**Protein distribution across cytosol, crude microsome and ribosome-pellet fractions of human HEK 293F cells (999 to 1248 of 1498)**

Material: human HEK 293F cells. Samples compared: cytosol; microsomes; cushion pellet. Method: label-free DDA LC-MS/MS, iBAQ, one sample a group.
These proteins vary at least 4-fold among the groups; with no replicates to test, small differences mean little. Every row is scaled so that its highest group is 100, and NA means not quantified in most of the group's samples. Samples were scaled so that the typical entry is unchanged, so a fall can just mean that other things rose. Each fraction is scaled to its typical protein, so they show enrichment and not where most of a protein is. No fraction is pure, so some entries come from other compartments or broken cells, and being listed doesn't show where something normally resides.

AASDHPPT: cytosol = 100, microsomes = 7, cushion pellet = 9; HNRNPH3: cytosol = 19, microsomes = 84, cushion pellet = 100; COPS2: cytosol = 100, microsomes = 5, cushion pellet = NA; COPZ1: cytosol = 13, microsomes = 100, cushion pellet = NA; POGLUT3: cytosol = 2, microsomes = 100, cushion pellet = 2; TMTC3: cytosol = 4, microsomes = 100, cushion pellet = 2; SPTLC1: cytosol = NA, microsomes = 100, cushion pellet = 17; FAM136A: cytosol = 4, microsomes = 100, cushion pellet = 10; DNAJC11: cytosol = 3, microsomes = 100, cushion pellet = 18; TWF1: cytosol = 100, microsomes = 8, cushion pellet = 2; MRPL38: cytosol = 17, microsomes = 100, cushion pellet = 7; NCSTN: cytosol = 3, microsomes = 100, cushion pellet = 8; DHRS4: cytosol = 3, microsomes = 100, cushion pellet = NA; FAF2: cytosol = 1, microsomes = 100, cushion pellet = 1; PSMD12: cytosol = 100, microsomes = 2, cushion pellet = 3; WDR1: cytosol = 100, microsomes = 95, cushion pellet = 13; MRPS23: cytosol = 22, microsomes = 100, cushion pellet = NA; GALNT7: cytosol = 1, microsomes = 100, cushion pellet = NA; RSL1D1: cytosol = 4, microsomes = 6, cushion pellet = 100; MYH10: cytosol = 93, microsomes = 100, cushion pellet = 16; NUP62: cytosol = 17, microsomes = 100, cushion pellet = 8.
ATP6V1B2: cytosol = 27, microsomes = 100, cushion pellet = 16; NANS: cytosol = 100, microsomes = 7, cushion pellet = 8; GAA: cytosol = <1, microsomes = 100, cushion pellet = 7; CD276: cytosol = 8, microsomes = 100, cushion pellet = NA; NUP210: cytosol = 4, microsomes = 100, cushion pellet = 3; CNPY3: cytosol = 4, microsomes = 100, cushion pellet = NA; TXNRD1: cytosol = 100, microsomes = 12, cushion pellet = NA; PRPS1: cytosol = 100, microsomes = 5, cushion pellet = 12; PI4K2A: cytosol = 3, microsomes = 100, cushion pellet = NA; GLUL: cytosol = 100, microsomes = 18, cushion pellet = 20; FAR1: cytosol = 3, microsomes = 100, cushion pellet = 18; MLLT11: cytosol = 100, microsomes = 59, cushion pellet = 24; ALDOC: cytosol = 100, microsomes = 11, cushion pellet = 26; HSDL1: cytosol = 11, microsomes = 100, cushion pellet = NA; NAA20: cytosol = 12, microsomes = 15, cushion pellet = 100; MT-ND4: cytosol = NA, microsomes = 100, cushion pellet = 3; USO1: cytosol = 75, microsomes = 100, cushion pellet = 4; RAB5B: cytosol = 17, microsomes = 100, cushion pellet = NA; UFC1: cytosol = 38, microsomes = 100, cushion pellet = 14; MRPL23: cytosol = 15, microsomes = 100, cushion pellet = NA; YTHDF3: cytosol = 4, microsomes = 4, cushion pellet = 100.
NDUFAF4: cytosol = NA, microsomes = 100, cushion pellet = 14; ERAL1: cytosol = NA, microsomes = 100, cushion pellet = 2; GFM1: cytosol = 7, microsomes = 100, cushion pellet = 9; WARS1: cytosol = 100, microsomes = 6, cushion pellet = 3; AARS2: cytosol = 1, microsomes = 100, cushion pellet = <1; LMAN1: cytosol = 6, microsomes = 100, cushion pellet = 8; ASAH1: cytosol = 27, microsomes = 100, cushion pellet = <1; DNAJA3: cytosol = 10, microsomes = 100, cushion pellet = 7; PON2: cytosol = NA, microsomes = 100, cushion pellet = 5; HSPA4L: cytosol = 100, microsomes = 4, cushion pellet = NA; TBRG4: cytosol = 11, microsomes = 82, cushion pellet = 100; SYAP1: cytosol = 100, microsomes = 23, cushion pellet = NA; DDX20: cytosol = 13, microsomes = 6, cushion pellet = 100; CTNNB1: cytosol = NA, microsomes = 100, cushion pellet = 3; FKBP5: cytosol = 100, microsomes = 7, cushion pellet = 6; EML4: cytosol = 38, microsomes = 7, cushion pellet = 100; NAE1: cytosol = 100, microsomes = 6, cushion pellet = NA; CTNND1: cytosol = 2, microsomes = 100, cushion pellet = 1; FBL: cytosol = 8, microsomes = 11, cushion pellet = 100; ATXN2: cytosol = 3, microsomes = 2, cushion pellet = 100; MAP2K3: cytosol = 5, microsomes = NA, cushion pellet = 100.
ATP6AP1: cytosol = NA, microsomes = 100, cushion pellet = 5; GSR: cytosol = 100, microsomes = 22, cushion pellet = 5; CRKL: cytosol = 100, microsomes = 8, cushion pellet = 7; XPO5: cytosol = 100, microsomes = 2, cushion pellet = 5; VAMP7: cytosol = 8, microsomes = 100, cushion pellet = NA; USP14: cytosol = 100, microsomes = 2, cushion pellet = NA; DNAJB1: cytosol = 100, microsomes = 4, cushion pellet = 4; CAPZA2: cytosol = 100, microsomes = 45, cushion pellet = 15; MAP2K2: cytosol = 100, microsomes = 3, cushion pellet = NA; ZNF598: cytosol = <1, microsomes = 3, cushion pellet = 100; ESYT2: cytosol = 2, microsomes = 100, cushion pellet = 9; YWHAH: cytosol = 100, microsomes = 51, cushion pellet = 12; AFG3L2: cytosol = 4, microsomes = 100, cushion pellet = NA; RTN1: cytosol = 12, microsomes = 100, cushion pellet = 7; SCARB2: cytosol = 22, microsomes = 100, cushion pellet = 7; ACOT9: cytosol = <1, microsomes = 100, cushion pellet = 5; SRSF9: cytosol = 9, microsomes = 77, cushion pellet = 100; OTUB1: cytosol = 100, microsomes = 6, cushion pellet = 7; GOLGB1: cytosol = 1, microsomes = 100, cushion pellet = 10; MPP2: cytosol = 11, microsomes = 13, cushion pellet = 100; TMX3: cytosol = 3, microsomes = 100, cushion pellet = 3.
CLPX: cytosol = 7, microsomes = 100, cushion pellet = 24; AP2M1: cytosol = 32, microsomes = 100, cushion pellet = 14; PAFAH1B3: cytosol = 100, microsomes = 7, cushion pellet = NA; ACOX1: cytosol = NA, microsomes = 100, cushion pellet = 14; LMNB2: cytosol = NA, microsomes = 100, cushion pellet = 4; CNOT8: cytosol = NA, microsomes = 4, cushion pellet = 100; RCC1: cytosol = 100, microsomes = 24, cushion pellet = 43; PAFAH1B2: cytosol = 96, microsomes = 9, cushion pellet = 100; MAGED2: cytosol = 100, microsomes = 5, cushion pellet = 9; BLVRB: cytosol = 100, microsomes = NA, cushion pellet = 19; MAPK9/MAPK10: cytosol = 15, microsomes = 100, cushion pellet = NA; NUP93: cytosol = 36, microsomes = 100, cushion pellet = 3; NARS1: cytosol = 100, microsomes = 7, cushion pellet = 35; COPG2: cytosol = 22, microsomes = 100, cushion pellet = NA; APEH: cytosol = 100, microsomes = 5, cushion pellet = NA; ATP6V0A1: cytosol = 3, microsomes = 100, cushion pellet = NA; ATP6V1E1: cytosol = 6, microsomes = 100, cushion pellet = NA; ARL8A: cytosol = 4, microsomes = 100, cushion pellet = 9; SLC25A17: cytosol = NA, microsomes = 100, cushion pellet = 6; CIAPIN1: cytosol = 100, microsomes = 12, cushion pellet = 24; DNAJC7: cytosol = 100, microsomes = 19, cushion pellet = 60.
PKN2: cytosol = 9, microsomes = 100, cushion pellet = NA; OSBPL9: cytosol = 8, microsomes = 100, cushion pellet = NA; CHID1: cytosol = 18, microsomes = 100, cushion pellet = 3; ACADVL: cytosol = 4, microsomes = 100, cushion pellet = 5; SNX5: cytosol = 100, microsomes = 13, cushion pellet = 6; DBNL: cytosol = 100, microsomes = 20, cushion pellet = NA; CAD: cytosol = 100, microsomes = 5, cushion pellet = 6; HERC5: cytosol = 2, microsomes = 3, cushion pellet = 100; ALG1: cytosol = NA, microsomes = 100, cushion pellet = 4; SEC24C: cytosol = 13, microsomes = 100, cushion pellet = 2; GBA1: cytosol = NA, microsomes = 100, cushion pellet = 6; GSPT1: cytosol = 100, microsomes = 7, cushion pellet = 7; SGPL1: cytosol = 1, microsomes = 100, cushion pellet = NA; BCS1L: cytosol = NA, microsomes = 100, cushion pellet = 2; ISOC2: cytosol = NA, microsomes = 100, cushion pellet = 13; RTRAF: cytosol = 3, microsomes = 8, cushion pellet = 100; MYO1B: cytosol = 3, microsomes = 100, cushion pellet = 12; PIGK: cytosol = NA, microsomes = 100, cushion pellet = 2; LARS2: cytosol = NA, microsomes = 100, cushion pellet = 9; GSTM3: cytosol = 100, microsomes = 18, cushion pellet = 22; GTF2I: cytosol = 21, microsomes = 100, cushion pellet = 79.
DHRS7B: cytosol = NA, microsomes = 100, cushion pellet = 5; RBM12: cytosol = 100, microsomes = 6, cushion pellet = 49; ANKRD17: cytosol = 9, microsomes = 1, cushion pellet = 100; LASP1: cytosol = 100, microsomes = 39, cushion pellet = 14; GALK1: cytosol = 100, microsomes = NA, cushion pellet = 12; PPIL3: cytosol = 100, microsomes = 26, cushion pellet = 18; EMG1: cytosol = 9, microsomes = 9, cushion pellet = 100; RANBP2: cytosol = 9, microsomes = 100, cushion pellet = 20; PLOD3: cytosol = 13, microsomes = 100, cushion pellet = 2; COPS5: cytosol = 100, microsomes = 11, cushion pellet = 20; SEC62: cytosol = NA, microsomes = 100, cushion pellet = 8; CD2AP: cytosol = 8, microsomes = 100, cushion pellet = 4; DPYSL2: cytosol = 100, microsomes = 3, cushion pellet = NA; TPP1: cytosol = NA, microsomes = 100, cushion pellet = 3; SUGT1: cytosol = 100, microsomes = 21, cushion pellet = NA; NUP155: cytosol = 1, microsomes = 100, cushion pellet = 6; CHORDC1: cytosol = 100, microsomes = 8, cushion pellet = 6; SDCBP: cytosol = 20, microsomes = 100, cushion pellet = NA; CYRIB: cytosol = 100, microsomes = 6, cushion pellet = NA; PPID: cytosol = 100, microsomes = 18, cushion pellet = 8; KDELR2: cytosol = 7, microsomes = 100, cushion pellet = 6.
ABCB7: cytosol = 2, microsomes = 100, cushion pellet = 7; MRPS6: cytosol = NA, microsomes = 100, cushion pellet = 8; YTHDF1: cytosol = 5, microsomes = 16, cushion pellet = 100; MYG1: cytosol = 100, microsomes = 11, cushion pellet = NA; CPNE3: cytosol = 100, microsomes = 49, cushion pellet = 8; CLINT1: cytosol = 100, microsomes = 57, cushion pellet = 10; XPNPEP1: cytosol = 100, microsomes = 6, cushion pellet = 3; ENO2: cytosol = 100, microsomes = 7, cushion pellet = 8; ACOT8: cytosol = 3, microsomes = 100, cushion pellet = 31; POGLUT1: cytosol = 3, microsomes = 100, cushion pellet = 3; TMCO1: cytosol = 9, microsomes = 100, cushion pellet = NA; LGMN: cytosol = NA, microsomes = 100, cushion pellet = 11; GLS: cytosol = 6, microsomes = 100, cushion pellet = 2; KIF2A: cytosol = 18, microsomes = 16, cushion pellet = 100; NAT14: cytosol = NA, microsomes = 100, cushion pellet = 22; NCBP1: cytosol = 33, microsomes = 9, cushion pellet = 100; KLC1: cytosol = 100, microsomes = 6, cushion pellet = 10; EDC4: cytosol = 35, microsomes = 4, cushion pellet = 100; PDS5A: cytosol = 4, microsomes = 2, cushion pellet = 100; TES: cytosol = 100, microsomes = 4, cushion pellet = 11; CYB5R1: cytosol = 14, microsomes = 100, cushion pellet = NA.
GFUS: cytosol = 100, microsomes = 15, cushion pellet = NA; GFPT1: cytosol = 100, microsomes = 2, cushion pellet = NA; AAAS: cytosol = NA, microsomes = 100, cushion pellet = 2; PRCP: cytosol = 4, microsomes = 100, cushion pellet = 9; MRRF: cytosol = 3, microsomes = 100, cushion pellet = 32; COPS8: cytosol = 100, microsomes = 5, cushion pellet = 18; PFAS: cytosol = 100, microsomes = 2, cushion pellet = 11; PGM2: cytosol = 100, microsomes = 16, cushion pellet = 5; PDIA5: cytosol = 4, microsomes = 100, cushion pellet = 4; EIF4A2: cytosol = 45, microsomes = 20, cushion pellet = 100; PFDN2: cytosol = 100, microsomes = 17, cushion pellet = 20; YARS2: cytosol = NA, microsomes = 100, cushion pellet = 2; RFC4: cytosol = 61, microsomes = 17, cushion pellet = 100; UCHL3: cytosol = 100, microsomes = 17, cushion pellet = NA; EEA1: cytosol = 8, microsomes = 100, cushion pellet = 3; G6PD: cytosol = 100, microsomes = 5, cushion pellet = 5; AIMP2: cytosol = 8, microsomes = 9, cushion pellet = 100; OXSR1: cytosol = 100, microsomes = 18, cushion pellet = NA; PRPSAP2: cytosol = 100, microsomes = 15, cushion pellet = 14; SRSF10/SRSF12: cytosol = 10, microsomes = 78, cushion pellet = 100; PPIL1: cytosol = 100, microsomes = 23, cushion pellet = 44.
RNPEP: cytosol = 100, microsomes = NA, cushion pellet = 2; IPO4: cytosol = 100, microsomes = 4, cushion pellet = 2; DENND10/DENND10P1: cytosol = 5, microsomes = 52, cushion pellet = 100; MPI: cytosol = 100, microsomes = 50, cushion pellet = 21; NXF1: cytosol = 8, microsomes = 56, cushion pellet = 100; PSMD6: cytosol = 100, microsomes = 12, cushion pellet = 8; SCRN1: cytosol = 100, microsomes = 4, cushion pellet = 10; VRK1: cytosol = 5, microsomes = 100, cushion pellet = 24; PSAP: cytosol = 7, microsomes = 100, cushion pellet = 14; ZCCHC17: cytosol = NA, microsomes = 14, cushion pellet = 100; GUK1: cytosol = 11, microsomes = 75, cushion pellet = 100; NCAPG2: cytosol = 5, microsomes = 2, cushion pellet = 100; PGP: cytosol = 100, microsomes = 6, cushion pellet = NA; PLIN3: cytosol = 100, microsomes = 3, cushion pellet = NA; SH3GLB1: cytosol = 100, microsomes = 11, cushion pellet = 5; DNAJC10: cytosol = NA, microsomes = 100, cushion pellet = 5; AP2A1: cytosol = 24, microsomes = 100, cushion pellet = 4; PBDC1: cytosol = 100, microsomes = 19, cushion pellet = 77; RO60: cytosol = 100, microsomes = 5, cushion pellet = 8; NCAPD3: cytosol = 4, microsomes = 3, cushion pellet = 100; CLPB: cytosol = 12, microsomes = 100, cushion pellet = NA.
ATL2: cytosol = 1, microsomes = 100, cushion pellet = 8; GET3: cytosol = 47, microsomes = 100, cushion pellet = 11; LAMTOR2: cytosol = NA, microsomes = 100, cushion pellet = 13; SRI: cytosol = 100, microsomes = 11, cushion pellet = NA; SULT1A1/SULT1A2: cytosol = 100, microsomes = 4, cushion pellet = 7; OSBPL11: cytosol = 9, microsomes = 100, cushion pellet = 4; KPNA1: cytosol = 100, microsomes = 34, cushion pellet = 17; PGM3: cytosol = 100, microsomes = 5, cushion pellet = NA; DFFA: cytosol = 100, microsomes = 8, cushion pellet = 21; PDCD6: cytosol = 100, microsomes = 59, cushion pellet = 25; DEK: cytosol = NA, microsomes = 100, cushion pellet = 12; IPO9: cytosol = 100, microsomes = 8, cushion pellet = NA; PRKAR2A: cytosol = 75, microsomes = 100, cushion pellet = 2; PTGR1: cytosol = 100, microsomes = 37, cushion pellet = 12; ZC3H7B: cytosol = 2, microsomes = 6, cushion pellet = 100; SYNGAP1: cytosol = 7, microsomes = 100, cushion pellet = NA; RNF214: cytosol = 8, microsomes = 3, cushion pellet = 100; ZPR1: cytosol = 100, microsomes = NA, cushion pellet = 9; EXOG: cytosol = 100, microsomes = 19, cushion pellet = NA; PRKAB1: cytosol = 10, microsomes = 100, cushion pellet = 7; ADK: cytosol = 100, microsomes = 5, cushion pellet = 6.
DRAP1: cytosol = 100, microsomes = 3, cushion pellet = NA; FAF1: cytosol = 100, microsomes = 5, cushion pellet = NA; CD2BP2: cytosol = 100, microsomes = 12, cushion pellet = 83; SKIC3: cytosol = 20, microsomes = 18, cushion pellet = 100; MTREX: cytosol = 31, microsomes = 7, cushion pellet = 100; MTCH1: cytosol = 15, microsomes = 100, cushion pellet = NA; ADAR: cytosol = 14, microsomes = 10, cushion pellet = 100; RBM26: cytosol = 19, microsomes = 8, cushion pellet = 100; HSPA13: cytosol = 6, microsomes = 100, cushion pellet = 18; GOSR1: cytosol = 10, microsomes = 100, cushion pellet = 11; PCYOX1L: cytosol = NA, microsomes = 100, cushion pellet = 7; MOB1B/MOB1A: cytosol = 100, microsomes = 23, cushion pellet = 30; ATPAF2: cytosol = NA, microsomes = 100, cushion pellet = 9; ATP2B4: cytosol = 4, microsomes = 100, cushion pellet = 2; YIPF3: cytosol = 21, microsomes = 100, cushion pellet = NA; RNH1: cytosol = 100, microsomes = 8, cushion pellet = NA; TIAL1: cytosol = 37, microsomes = 23, cushion pellet = 100; PPP2R1B: cytosol = 10, microsomes = 27, cushion pellet = 100; EEFSEC: cytosol = 24, microsomes = 5, cushion pellet = 100.